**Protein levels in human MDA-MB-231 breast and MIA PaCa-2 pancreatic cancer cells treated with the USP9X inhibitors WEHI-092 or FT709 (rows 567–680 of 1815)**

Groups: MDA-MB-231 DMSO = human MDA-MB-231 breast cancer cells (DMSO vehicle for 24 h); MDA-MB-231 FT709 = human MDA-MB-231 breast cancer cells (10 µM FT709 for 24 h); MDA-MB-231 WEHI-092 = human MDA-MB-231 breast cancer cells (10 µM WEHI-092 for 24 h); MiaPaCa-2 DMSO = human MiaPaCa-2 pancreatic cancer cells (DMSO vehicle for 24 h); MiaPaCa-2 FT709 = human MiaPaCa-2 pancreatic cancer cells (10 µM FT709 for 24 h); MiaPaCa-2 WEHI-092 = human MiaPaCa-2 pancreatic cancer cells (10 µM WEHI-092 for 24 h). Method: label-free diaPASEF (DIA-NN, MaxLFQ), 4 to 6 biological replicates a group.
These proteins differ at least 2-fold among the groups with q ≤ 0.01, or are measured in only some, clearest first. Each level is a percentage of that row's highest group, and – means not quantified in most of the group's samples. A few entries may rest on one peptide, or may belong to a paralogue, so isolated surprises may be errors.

- CYP20A1; MDA-MB-231 DMSO = 43, MDA-MB-231 FT709 = 46, MDA-MB-231 WEHI-092 = 38, MiaPaCa-2 DMSO = 93, MiaPaCa-2 FT709 = 100, MiaPaCa-2 WEHI-092 = 92
- NR3C1; MDA-MB-231 DMSO = 98, MDA-MB-231 FT709 = 100, MDA-MB-231 WEHI-092 = 92, MiaPaCa-2 DMSO = 42, MiaPaCa-2 FT709 = 38, MiaPaCa-2 WEHI-092 = 37
- PSME2; MDA-MB-231 DMSO = 84, MDA-MB-231 FT709 = 89, MDA-MB-231 WEHI-092 = 100, MiaPaCa-2 DMSO = 39, MiaPaCa-2 FT709 = 39, MiaPaCa-2 WEHI-092 = 43
- ARHGEF1; MDA-MB-231 DMSO = 100, MDA-MB-231 FT709 = 87, MDA-MB-231 WEHI-092 = 82, MiaPaCa-2 DMSO = 44, MiaPaCa-2 FT709 = 41, MiaPaCa-2 WEHI-092 = 40
- PSD3; MDA-MB-231 DMSO = 33, MDA-MB-231 FT709 = 37, MDA-MB-231 WEHI-092 = 35, MiaPaCa-2 DMSO = 100, MiaPaCa-2 FT709 = 97, MiaPaCa-2 WEHI-092 = 98
- MAN2A2/MAN2A1; MDA-MB-231 DMSO = 100, MDA-MB-231 FT709 = 89, MDA-MB-231 WEHI-092 = 84, MiaPaCa-2 DMSO = 38, MiaPaCa-2 FT709 = 32, MiaPaCa-2 WEHI-092 = 22
- SP100; MDA-MB-231 DMSO = 100, MDA-MB-231 FT709 = 98, MDA-MB-231 WEHI-092 = 89, MiaPaCa-2 DMSO = 50, MiaPaCa-2 FT709 = 47, MiaPaCa-2 WEHI-092 = 38
- HYOU1; MDA-MB-231 DMSO = 46, MDA-MB-231 FT709 = 48, MDA-MB-231 WEHI-092 = 51, MiaPaCa-2 DMSO = 94, MiaPaCa-2 FT709 = 100, MiaPaCa-2 WEHI-092 = 86
- LANCL1; MDA-MB-231 DMSO = 45, MDA-MB-231 FT709 = 42, MDA-MB-231 WEHI-092 = 42, MiaPaCa-2 DMSO = 100, MiaPaCa-2 FT709 = 93, MiaPaCa-2 WEHI-092 = 89
- PGLS; MDA-MB-231 DMSO = 100, MDA-MB-231 FT709 = 94, MDA-MB-231 WEHI-092 = 86, MiaPaCa-2 DMSO = 51, MiaPaCa-2 FT709 = 48, MiaPaCa-2 WEHI-092 = 38
- NOL9; MDA-MB-231 DMSO = 43, MDA-MB-231 FT709 = 46, MDA-MB-231 WEHI-092 = 43, MiaPaCa-2 DMSO = 89, MiaPaCa-2 FT709 = 100, MiaPaCa-2 WEHI-092 = 100
- CDA; MDA-MB-231 DMSO = 100, MDA-MB-231 FT709 = 90, MDA-MB-231 WEHI-092 = 87, MiaPaCa-2 DMSO = 20, MiaPaCa-2 FT709 = 15, MiaPaCa-2 WEHI-092 = 33
- TACC1; MDA-MB-231 DMSO = 100, MDA-MB-231 FT709 = 96, MDA-MB-231 WEHI-092 = 94, MiaPaCa-2 DMSO = 48, MiaPaCa-2 FT709 = 50, MiaPaCa-2 WEHI-092 = 43
- TRIP13; MDA-MB-231 DMSO = 51, MDA-MB-231 FT709 = 49, MDA-MB-231 WEHI-092 = 45, MiaPaCa-2 DMSO = 96, MiaPaCa-2 FT709 = 99, MiaPaCa-2 WEHI-092 = 100
- SLC67A1; MDA-MB-231 DMSO = 31, MDA-MB-231 FT709 = 31, MDA-MB-231 WEHI-092 = 30, MiaPaCa-2 DMSO = 81, MiaPaCa-2 FT709 = 80, MiaPaCa-2 WEHI-092 = 100
- TIMM50; MDA-MB-231 DMSO = 48, MDA-MB-231 FT709 = 44, MDA-MB-231 WEHI-092 = 53, MiaPaCa-2 DMSO = 93, MiaPaCa-2 FT709 = 93, MiaPaCa-2 WEHI-092 = 100
- TARS2; MDA-MB-231 DMSO = 44, MDA-MB-231 FT709 = 45, MDA-MB-231 WEHI-092 = 46, MiaPaCa-2 DMSO = 94, MiaPaCa-2 FT709 = 94, MiaPaCa-2 WEHI-092 = 100
- DDX28; MDA-MB-231 DMSO = 35, MDA-MB-231 FT709 = 39, MDA-MB-231 WEHI-092 = 42, MiaPaCa-2 DMSO = 99, MiaPaCa-2 FT709 = 100, MiaPaCa-2 WEHI-092 = 98
- HEATR3; MDA-MB-231 DMSO = 44, MDA-MB-231 FT709 = 45, MDA-MB-231 WEHI-092 = 39, MiaPaCa-2 DMSO = 100, MiaPaCa-2 FT709 = 98, MiaPaCa-2 WEHI-092 = 92
- TAPBP; MDA-MB-231 DMSO = 86, MDA-MB-231 FT709 = 83, MDA-MB-231 WEHI-092 = 100, MiaPaCa-2 DMSO = 35, MiaPaCa-2 FT709 = 39, MiaPaCa-2 WEHI-092 = 39
- ME1; MDA-MB-231 DMSO = 48, MDA-MB-231 FT709 = 42, MDA-MB-231 WEHI-092 = 46, MiaPaCa-2 DMSO = 100, MiaPaCa-2 FT709 = 99, MiaPaCa-2 WEHI-092 = 93
- ANK1; MDA-MB-231 DMSO = 37, MDA-MB-231 FT709 = 40, MDA-MB-231 WEHI-092 = 34, MiaPaCa-2 DMSO = 100, MiaPaCa-2 FT709 = 83, MiaPaCa-2 WEHI-092 = 76
- NSD2; MDA-MB-231 DMSO = 95, MDA-MB-231 FT709 = 100, MDA-MB-231 WEHI-092 = 86, MiaPaCa-2 DMSO = 28, MiaPaCa-2 FT709 = 30, MiaPaCa-2 WEHI-092 = 40
- ITGB4; MDA-MB-231 DMSO = 46, MDA-MB-231 FT709 = 46, MDA-MB-231 WEHI-092 = 40, MiaPaCa-2 DMSO = 100, MiaPaCa-2 FT709 = 76, MiaPaCa-2 WEHI-092 = 53
- SMARCC1; MDA-MB-231 DMSO = 91, MDA-MB-231 FT709 = 100, MDA-MB-231 WEHI-092 = 89, MiaPaCa-2 DMSO = 35, MiaPaCa-2 FT709 = 40, MiaPaCa-2 WEHI-092 = 36
- EFHD2/EFHD1; MDA-MB-231 DMSO = 97, MDA-MB-231 FT709 = 97, MDA-MB-231 WEHI-092 = 100, MiaPaCa-2 DMSO = 41, MiaPaCa-2 FT709 = 38, MiaPaCa-2 WEHI-092 = 37
- TP53I3; MDA-MB-231 DMSO = 51, MDA-MB-231 FT709 = 50, MDA-MB-231 WEHI-092 = 40, MiaPaCa-2 DMSO = 100, MiaPaCa-2 FT709 = 89, MiaPaCa-2 WEHI-092 = 80
- PTPMT1; MDA-MB-231 DMSO = 37, MDA-MB-231 FT709 = 37, MDA-MB-231 WEHI-092 = 34, MiaPaCa-2 DMSO = 100, MiaPaCa-2 FT709 = 99, MiaPaCa-2 WEHI-092 = 91
- GLRX3; MDA-MB-231 DMSO = 51, MDA-MB-231 FT709 = 49, MDA-MB-231 WEHI-092 = 57, MiaPaCa-2 DMSO = 100, MiaPaCa-2 FT709 = 98, MiaPaCa-2 WEHI-092 = 100
- TCOF1; MDA-MB-231 DMSO = 48, MDA-MB-231 FT709 = 49, MDA-MB-231 WEHI-092 = 50, MiaPaCa-2 DMSO = 98, MiaPaCa-2 FT709 = 97, MiaPaCa-2 WEHI-092 = 100
- SLC3A2; MDA-MB-231 DMSO = 57, MDA-MB-231 FT709 = 70, MDA-MB-231 WEHI-092 = 46, MiaPaCa-2 DMSO = 81, MiaPaCa-2 FT709 = 100, MiaPaCa-2 WEHI-092 = 91
- HPCAL1; MDA-MB-231 DMSO = 100, MDA-MB-231 FT709 = 86, MDA-MB-231 WEHI-092 = 79, MiaPaCa-2 DMSO = 50, MiaPaCa-2 FT709 = 48, MiaPaCa-2 WEHI-092 = 38
- THNSL1; MDA-MB-231 DMSO = 49, MDA-MB-231 FT709 = 49, MDA-MB-231 WEHI-092 = 39, MiaPaCa-2 DMSO = 100, MiaPaCa-2 FT709 = 95, MiaPaCa-2 WEHI-092 = 78
- SMYD3; MDA-MB-231 DMSO = 93, MDA-MB-231 FT709 = 95, MDA-MB-231 WEHI-092 = 100, MiaPaCa-2 DMSO = 38, MiaPaCa-2 FT709 = 40, MiaPaCa-2 WEHI-092 = 33
- ASAP1; MDA-MB-231 DMSO = 100, MDA-MB-231 FT709 = 99, MDA-MB-231 WEHI-092 = 97, MiaPaCa-2 DMSO = 43, MiaPaCa-2 FT709 = 38, MiaPaCa-2 WEHI-092 = 44
- FARSA; MDA-MB-231 DMSO = 49, MDA-MB-231 FT709 = 47, MDA-MB-231 WEHI-092 = 46, MiaPaCa-2 DMSO = 100, MiaPaCa-2 FT709 = 96, MiaPaCa-2 WEHI-092 = 96
- UBL5; MDA-MB-231 DMSO = 95, MDA-MB-231 FT709 = 79, MDA-MB-231 WEHI-092 = 100, MiaPaCa-2 DMSO = 42, MiaPaCa-2 FT709 = 37, MiaPaCa-2 WEHI-092 = 39
- PSMB8; MDA-MB-231 DMSO = 98, MDA-MB-231 FT709 = 100, MDA-MB-231 WEHI-092 = 94, MiaPaCa-2 DMSO = –, MiaPaCa-2 FT709 = 31, MiaPaCa-2 WEHI-092 = –
- ADD1; MDA-MB-231 DMSO = 100, MDA-MB-231 FT709 = 91, MDA-MB-231 WEHI-092 = 73, MiaPaCa-2 DMSO = 42, MiaPaCa-2 FT709 = 33, MiaPaCa-2 WEHI-092 = 35
- RRP1B; MDA-MB-231 DMSO = 46, MDA-MB-231 FT709 = 49, MDA-MB-231 WEHI-092 = 52, MiaPaCa-2 DMSO = 87, MiaPaCa-2 FT709 = 95, MiaPaCa-2 WEHI-092 = 100
- ITGA5; MDA-MB-231 DMSO = 95, MDA-MB-231 FT709 = 89, MDA-MB-231 WEHI-092 = 100, MiaPaCa-2 DMSO = 28, MiaPaCa-2 FT709 = 28, MiaPaCa-2 WEHI-092 = 25
- GNL3; MDA-MB-231 DMSO = 46, MDA-MB-231 FT709 = 52, MDA-MB-231 WEHI-092 = 55, MiaPaCa-2 DMSO = 79, MiaPaCa-2 FT709 = 94, MiaPaCa-2 WEHI-092 = 100
- CAMK2D; MDA-MB-231 DMSO = 84, MDA-MB-231 FT709 = 87, MDA-MB-231 WEHI-092 = 100, MiaPaCa-2 DMSO = 42, MiaPaCa-2 FT709 = 40, MiaPaCa-2 WEHI-092 = 38
- TXNRD2; MDA-MB-231 DMSO = 40, MDA-MB-231 FT709 = 41, MDA-MB-231 WEHI-092 = 38, MiaPaCa-2 DMSO = 93, MiaPaCa-2 FT709 = 96, MiaPaCa-2 WEHI-092 = 100
- TUBGCP3; MDA-MB-231 DMSO = 100, MDA-MB-231 FT709 = 95, MDA-MB-231 WEHI-092 = 85, MiaPaCa-2 DMSO = 46, MiaPaCa-2 FT709 = 46, MiaPaCa-2 WEHI-092 = 43
- SDC1; MDA-MB-231 DMSO = 100, MDA-MB-231 FT709 = 91, MDA-MB-231 WEHI-092 = 82, MiaPaCa-2 DMSO = 28, MiaPaCa-2 FT709 = 29, MiaPaCa-2 WEHI-092 = 28
- CCDC124; MDA-MB-231 DMSO = 100, MDA-MB-231 FT709 = 66, MDA-MB-231 WEHI-092 = 78, MiaPaCa-2 DMSO = 51, MiaPaCa-2 FT709 = 39, MiaPaCa-2 WEHI-092 = 38
- RPA1; MDA-MB-231 DMSO = 100, MDA-MB-231 FT709 = 99, MDA-MB-231 WEHI-092 = 94, MiaPaCa-2 DMSO = 52, MiaPaCa-2 FT709 = 49, MiaPaCa-2 WEHI-092 = 50
- TMX1; MDA-MB-231 DMSO = 91, MDA-MB-231 FT709 = 95, MDA-MB-231 WEHI-092 = 100, MiaPaCa-2 DMSO = 50, MiaPaCa-2 FT709 = 52, MiaPaCa-2 WEHI-092 = 51
- GARS1; MDA-MB-231 DMSO = 40, MDA-MB-231 FT709 = 43, MDA-MB-231 WEHI-092 = 46, MiaPaCa-2 DMSO = 89, MiaPaCa-2 FT709 = 96, MiaPaCa-2 WEHI-092 = 100
- RCC1L; MDA-MB-231 DMSO = 46, MDA-MB-231 FT709 = 45, MDA-MB-231 WEHI-092 = 37, MiaPaCa-2 DMSO = 100, MiaPaCa-2 FT709 = 89, MiaPaCa-2 WEHI-092 = 82
- ZFYVE19; MDA-MB-231 DMSO = 100, MDA-MB-231 FT709 = 69, MDA-MB-231 WEHI-092 = 66, MiaPaCa-2 DMSO = 40, MiaPaCa-2 FT709 = 22, MiaPaCa-2 WEHI-092 = 25
- AP1G2; MDA-MB-231 DMSO = 97, MDA-MB-231 FT709 = 100, MDA-MB-231 WEHI-092 = 89, MiaPaCa-2 DMSO = 21, MiaPaCa-2 FT709 = 21, MiaPaCa-2 WEHI-092 = 29
- KARS1; MDA-MB-231 DMSO = 46, MDA-MB-231 FT709 = 47, MDA-MB-231 WEHI-092 = 47, MiaPaCa-2 DMSO = 100, MiaPaCa-2 FT709 = 99, MiaPaCa-2 WEHI-092 = 99
- TCAF1; MDA-MB-231 DMSO = 85, MDA-MB-231 FT709 = 100, MDA-MB-231 WEHI-092 = 86, MiaPaCa-2 DMSO = 32, MiaPaCa-2 FT709 = 34, MiaPaCa-2 WEHI-092 = 29
- WDR18; MDA-MB-231 DMSO = 44, MDA-MB-231 FT709 = 41, MDA-MB-231 WEHI-092 = 37, MiaPaCa-2 DMSO = 100, MiaPaCa-2 FT709 = 100, MiaPaCa-2 WEHI-092 = 96
- NUDC; MDA-MB-231 DMSO = 97, MDA-MB-231 FT709 = 94, MDA-MB-231 WEHI-092 = 100, MiaPaCa-2 DMSO = 50, MiaPaCa-2 FT709 = 48, MiaPaCa-2 WEHI-092 = 47
- SLC4A2; MDA-MB-231 DMSO = 43, MDA-MB-231 FT709 = 44, MDA-MB-231 WEHI-092 = 41, MiaPaCa-2 DMSO = 97, MiaPaCa-2 FT709 = 100, MiaPaCa-2 WEHI-092 = 96
- TFRC; MDA-MB-231 DMSO = 51, MDA-MB-231 FT709 = 57, MDA-MB-231 WEHI-092 = 50, MiaPaCa-2 DMSO = 89, MiaPaCa-2 FT709 = 99, MiaPaCa-2 WEHI-092 = 100
- MAD2L1; MDA-MB-231 DMSO = 100, MDA-MB-231 FT709 = 94, MDA-MB-231 WEHI-092 = 100, MiaPaCa-2 DMSO = 43, MiaPaCa-2 FT709 = 41, MiaPaCa-2 WEHI-092 = 45
- TM9SF2; MDA-MB-231 DMSO = 80, MDA-MB-231 FT709 = 82, MDA-MB-231 WEHI-092 = 100, MiaPaCa-2 DMSO = 41, MiaPaCa-2 FT709 = 49, MiaPaCa-2 WEHI-092 = 53
- TAOK3; MDA-MB-231 DMSO = 96, MDA-MB-231 FT709 = 97, MDA-MB-231 WEHI-092 = 100, MiaPaCa-2 DMSO = 24, MiaPaCa-2 FT709 = 23, MiaPaCa-2 WEHI-092 = 20
- YBEY; MDA-MB-231 DMSO = 34, MDA-MB-231 FT709 = 37, MDA-MB-231 WEHI-092 = 35, MiaPaCa-2 DMSO = 88, MiaPaCa-2 FT709 = 100, MiaPaCa-2 WEHI-092 = 93
- TPP1; MDA-MB-231 DMSO = 39, MDA-MB-231 FT709 = 43, MDA-MB-231 WEHI-092 = 52, MiaPaCa-2 DMSO = 100, MiaPaCa-2 FT709 = 90, MiaPaCa-2 WEHI-092 = 96
- SLIRP; MDA-MB-231 DMSO = 47, MDA-MB-231 FT709 = 50, MDA-MB-231 WEHI-092 = 51, MiaPaCa-2 DMSO = 95, MiaPaCa-2 FT709 = 93, MiaPaCa-2 WEHI-092 = 100
- BICD2; MDA-MB-231 DMSO = 88, MDA-MB-231 FT709 = 87, MDA-MB-231 WEHI-092 = 100, MiaPaCa-2 DMSO = 42, MiaPaCa-2 FT709 = 37, MiaPaCa-2 WEHI-092 = 43
- DDA1; MDA-MB-231 DMSO = 100, MDA-MB-231 FT709 = 98, MDA-MB-231 WEHI-092 = 95, MiaPaCa-2 DMSO = 30, MiaPaCa-2 FT709 = 28, MiaPaCa-2 WEHI-092 = 25
- TRIP10; MDA-MB-231 DMSO = 87, MDA-MB-231 FT709 = 83, MDA-MB-231 WEHI-092 = 100, MiaPaCa-2 DMSO = 49, MiaPaCa-2 FT709 = 43, MiaPaCa-2 WEHI-092 = 49
- CENPF; MDA-MB-231 DMSO = 92, MDA-MB-231 FT709 = 93, MDA-MB-231 WEHI-092 = 100, MiaPaCa-2 DMSO = 26, MiaPaCa-2 FT709 = 29, MiaPaCa-2 WEHI-092 = 37
- VARS1; MDA-MB-231 DMSO = 100, MDA-MB-231 FT709 = 99, MDA-MB-231 WEHI-092 = 93, MiaPaCa-2 DMSO = 57, MiaPaCa-2 FT709 = 55, MiaPaCa-2 WEHI-092 = 50
- RALA/RALB; MDA-MB-231 DMSO = 43, MDA-MB-231 FT709 = 46, MDA-MB-231 WEHI-092 = 47, MiaPaCa-2 DMSO = 82, MiaPaCa-2 FT709 = 92, MiaPaCa-2 WEHI-092 = 100
- TUBB2A/TUBB2B; MDA-MB-231 DMSO = 49, MDA-MB-231 FT709 = 45, MDA-MB-231 WEHI-092 = 40, MiaPaCa-2 DMSO = 100, MiaPaCa-2 FT709 = 98, MiaPaCa-2 WEHI-092 = 94
- LRPPRC; MDA-MB-231 DMSO = 49, MDA-MB-231 FT709 = 49, MDA-MB-231 WEHI-092 = 52, MiaPaCa-2 DMSO = 93, MiaPaCa-2 FT709 = 96, MiaPaCa-2 WEHI-092 = 100
- PSMB9; MDA-MB-231 DMSO = 97, MDA-MB-231 FT709 = 100, MDA-MB-231 WEHI-092 = 99, MiaPaCa-2 DMSO = 17, MiaPaCa-2 FT709 = –, MiaPaCa-2 WEHI-092 = –
- SSB; MDA-MB-231 DMSO = 46, MDA-MB-231 FT709 = 49, MDA-MB-231 WEHI-092 = 54, MiaPaCa-2 DMSO = 97, MiaPaCa-2 FT709 = 100, MiaPaCa-2 WEHI-092 = 100
- UCK2; MDA-MB-231 DMSO = 96, MDA-MB-231 FT709 = 92, MDA-MB-231 WEHI-092 = 100, MiaPaCa-2 DMSO = 40, MiaPaCa-2 FT709 = 40, MiaPaCa-2 WEHI-092 = 39
- PRKCA; MDA-MB-231 DMSO = 100, MDA-MB-231 FT709 = 90, MDA-MB-231 WEHI-092 = 88, MiaPaCa-2 DMSO = 35, MiaPaCa-2 FT709 = 35, MiaPaCa-2 WEHI-092 = 40
- PML; MDA-MB-231 DMSO = 81, MDA-MB-231 FT709 = 88, MDA-MB-231 WEHI-092 = 100, MiaPaCa-2 DMSO = 39, MiaPaCa-2 FT709 = 39, MiaPaCa-2 WEHI-092 = 46
- EIF1AX; MDA-MB-231 DMSO = 44, MDA-MB-231 FT709 = 39, MDA-MB-231 WEHI-092 = 40, MiaPaCa-2 DMSO = 100, MiaPaCa-2 FT709 = 74, MiaPaCa-2 WEHI-092 = 73
- GET1; MDA-MB-231 DMSO = 31, MDA-MB-231 FT709 = 31, MDA-MB-231 WEHI-092 = 32, MiaPaCa-2 DMSO = 72, MiaPaCa-2 FT709 = 72, MiaPaCa-2 WEHI-092 = 100
- FAHD1; MDA-MB-231 DMSO = 40, MDA-MB-231 FT709 = 42, MDA-MB-231 WEHI-092 = 52, MiaPaCa-2 DMSO = 86, MiaPaCa-2 FT709 = 93, MiaPaCa-2 WEHI-092 = 100
- RHOF; MDA-MB-231 DMSO = 85, MDA-MB-231 FT709 = 95, MDA-MB-231 WEHI-092 = 100, MiaPaCa-2 DMSO = 36, MiaPaCa-2 FT709 = 34, MiaPaCa-2 WEHI-092 = 44
- ZFAND1; MDA-MB-231 DMSO = 100, MDA-MB-231 FT709 = 96, MDA-MB-231 WEHI-092 = 94, MiaPaCa-2 DMSO = 39, MiaPaCa-2 FT709 = 37, MiaPaCa-2 WEHI-092 = 44
- NSUN4; MDA-MB-231 DMSO = 41, MDA-MB-231 FT709 = 46, MDA-MB-231 WEHI-092 = 41, MiaPaCa-2 DMSO = 98, MiaPaCa-2 FT709 = 100, MiaPaCa-2 WEHI-092 = 84
- PLS1; MDA-MB-231 DMSO = 100, MDA-MB-231 FT709 = 94, MDA-MB-231 WEHI-092 = 96, MiaPaCa-2 DMSO = 51, MiaPaCa-2 FT709 = 46, MiaPaCa-2 WEHI-092 = 44
- STXBP5; MDA-MB-231 DMSO = 31, MDA-MB-231 FT709 = 31, MDA-MB-231 WEHI-092 = 24, MiaPaCa-2 DMSO = 90, MiaPaCa-2 FT709 = 100, MiaPaCa-2 WEHI-092 = 84
- TFB2M; MDA-MB-231 DMSO = 44, MDA-MB-231 FT709 = 47, MDA-MB-231 WEHI-092 = 50, MiaPaCa-2 DMSO = 88, MiaPaCa-2 FT709 = 98, MiaPaCa-2 WEHI-092 = 100
- KANK4; MDA-MB-231 DMSO = –, MDA-MB-231 FT709 = 29, MDA-MB-231 WEHI-092 = 23, MiaPaCa-2 DMSO = 100, MiaPaCa-2 FT709 = 100, MiaPaCa-2 WEHI-092 = 80
- FUBP1; MDA-MB-231 DMSO = 49, MDA-MB-231 FT709 = 48, MDA-MB-231 WEHI-092 = 60, MiaPaCa-2 DMSO = 98, MiaPaCa-2 FT709 = 100, MiaPaCa-2 WEHI-092 = 98
- LPXN; MDA-MB-231 DMSO = 100, MDA-MB-231 FT709 = 83, MDA-MB-231 WEHI-092 = 70, MiaPaCa-2 DMSO = 34, MiaPaCa-2 FT709 = 32, MiaPaCa-2 WEHI-092 = 37
- MIPEP; MDA-MB-231 DMSO = 42, MDA-MB-231 FT709 = 43, MDA-MB-231 WEHI-092 = 51, MiaPaCa-2 DMSO = 99, MiaPaCa-2 FT709 = 87, MiaPaCa-2 WEHI-092 = 100
- RNF149; MDA-MB-231 DMSO = 41, MDA-MB-231 FT709 = 34, MDA-MB-231 WEHI-092 = 43, MiaPaCa-2 DMSO = 93, MiaPaCa-2 FT709 = 90, MiaPaCa-2 WEHI-092 = 100
- COQ6; MDA-MB-231 DMSO = 37, MDA-MB-231 FT709 = 34, MDA-MB-231 WEHI-092 = 39, MiaPaCa-2 DMSO = 97, MiaPaCa-2 FT709 = 100, MiaPaCa-2 WEHI-092 = 97
- GSR; MDA-MB-231 DMSO = 47, MDA-MB-231 FT709 = 47, MDA-MB-231 WEHI-092 = 49, MiaPaCa-2 DMSO = 98, MiaPaCa-2 FT709 = 100, MiaPaCa-2 WEHI-092 = 98
- ASPH; MDA-MB-231 DMSO = 100, MDA-MB-231 FT709 = 100, MDA-MB-231 WEHI-092 = 100, MiaPaCa-2 DMSO = 44, MiaPaCa-2 FT709 = 48, MiaPaCa-2 WEHI-092 = 43
- PTGR3; MDA-MB-231 DMSO = 36, MDA-MB-231 FT709 = 40, MDA-MB-231 WEHI-092 = 38, MiaPaCa-2 DMSO = 94, MiaPaCa-2 FT709 = 100, MiaPaCa-2 WEHI-092 = 93
- GALNS; MDA-MB-231 DMSO = 32, MDA-MB-231 FT709 = 29, MDA-MB-231 WEHI-092 = 31, MiaPaCa-2 DMSO = 100, MiaPaCa-2 FT709 = 97, MiaPaCa-2 WEHI-092 = 94
- DDAH1; MDA-MB-231 DMSO = 97, MDA-MB-231 FT709 = 94, MDA-MB-231 WEHI-092 = 100, MiaPaCa-2 DMSO = 48, MiaPaCa-2 FT709 = 51, MiaPaCa-2 WEHI-092 = 50
- NOP56; MDA-MB-231 DMSO = 49, MDA-MB-231 FT709 = 50, MDA-MB-231 WEHI-092 = 52, MiaPaCa-2 DMSO = 91, MiaPaCa-2 FT709 = 98, MiaPaCa-2 WEHI-092 = 100
- TMEM263; MDA-MB-231 DMSO = 95, MDA-MB-231 FT709 = 100, MDA-MB-231 WEHI-092 = 84, MiaPaCa-2 DMSO = 38, MiaPaCa-2 FT709 = 38, MiaPaCa-2 WEHI-092 = 36
- LDLR; MDA-MB-231 DMSO = 100, MDA-MB-231 FT709 = 95, MDA-MB-231 WEHI-092 = 85, MiaPaCa-2 DMSO = 44, MiaPaCa-2 FT709 = 51, MiaPaCa-2 WEHI-092 = 51
- DHX30; MDA-MB-231 DMSO = 100, MDA-MB-231 FT709 = 97, MDA-MB-231 WEHI-092 = 97, MiaPaCa-2 DMSO = 48, MiaPaCa-2 FT709 = 48, MiaPaCa-2 WEHI-092 = 49
- SHC1; MDA-MB-231 DMSO = 40, MDA-MB-231 FT709 = 37, MDA-MB-231 WEHI-092 = 32, MiaPaCa-2 DMSO = 100, MiaPaCa-2 FT709 = 86, MiaPaCa-2 WEHI-092 = 83
- RTF2; MDA-MB-231 DMSO = 100, MDA-MB-231 FT709 = 90, MDA-MB-231 WEHI-092 = 97, MiaPaCa-2 DMSO = 35, MiaPaCa-2 FT709 = 38, MiaPaCa-2 WEHI-092 = 38
- AASS; MDA-MB-231 DMSO = 82, MDA-MB-231 FT709 = 93, MDA-MB-231 WEHI-092 = 100, MiaPaCa-2 DMSO = 33, MiaPaCa-2 FT709 = 32, MiaPaCa-2 WEHI-092 = 40
- KIF1A; MDA-MB-231 DMSO = –, MDA-MB-231 FT709 = 19, MDA-MB-231 WEHI-092 = –, MiaPaCa-2 DMSO = 90, MiaPaCa-2 FT709 = 100, MiaPaCa-2 WEHI-092 = 100
- MAPKAPK2/MAPKAPK3; MDA-MB-231 DMSO = 79, MDA-MB-231 FT709 = 99, MDA-MB-231 WEHI-092 = 100, MiaPaCa-2 DMSO = 33, MiaPaCa-2 FT709 = 28, MiaPaCa-2 WEHI-092 = 39
- STK24; MDA-MB-231 DMSO = 100, MDA-MB-231 FT709 = 90, MDA-MB-231 WEHI-092 = 88, MiaPaCa-2 DMSO = 59, MiaPaCa-2 FT709 = 37, MiaPaCa-2 WEHI-092 = 40
- KIRREL1; MDA-MB-231 DMSO = 38, MDA-MB-231 FT709 = 40, MDA-MB-231 WEHI-092 = 37, MiaPaCa-2 DMSO = 88, MiaPaCa-2 FT709 = 100, MiaPaCa-2 WEHI-092 = 78
- APOO; MDA-MB-231 DMSO = 39, MDA-MB-231 FT709 = 42, MDA-MB-231 WEHI-092 = 45, MiaPaCa-2 DMSO = 89, MiaPaCa-2 FT709 = 92, MiaPaCa-2 WEHI-092 = 100
- IFT27; MDA-MB-231 DMSO = 32, MDA-MB-231 FT709 = 36, MDA-MB-231 WEHI-092 = 37, MiaPaCa-2 DMSO = 100, MiaPaCa-2 FT709 = 96, MiaPaCa-2 WEHI-092 = 79
- NOC2L; MDA-MB-231 DMSO = 45, MDA-MB-231 FT709 = 50, MDA-MB-231 WEHI-092 = 54, MiaPaCa-2 DMSO = 85, MiaPaCa-2 FT709 = 92, MiaPaCa-2 WEHI-092 = 100
- CKAP4; MDA-MB-231 DMSO = 92, MDA-MB-231 FT709 = 97, MDA-MB-231 WEHI-092 = 100, MiaPaCa-2 DMSO = 49, MiaPaCa-2 FT709 = 56, MiaPaCa-2 WEHI-092 = 52
- COQ8A; MDA-MB-231 DMSO = 43, MDA-MB-231 FT709 = 46, MDA-MB-231 WEHI-092 = 42, MiaPaCa-2 DMSO = 99, MiaPaCa-2 FT709 = 97, MiaPaCa-2 WEHI-092 = 100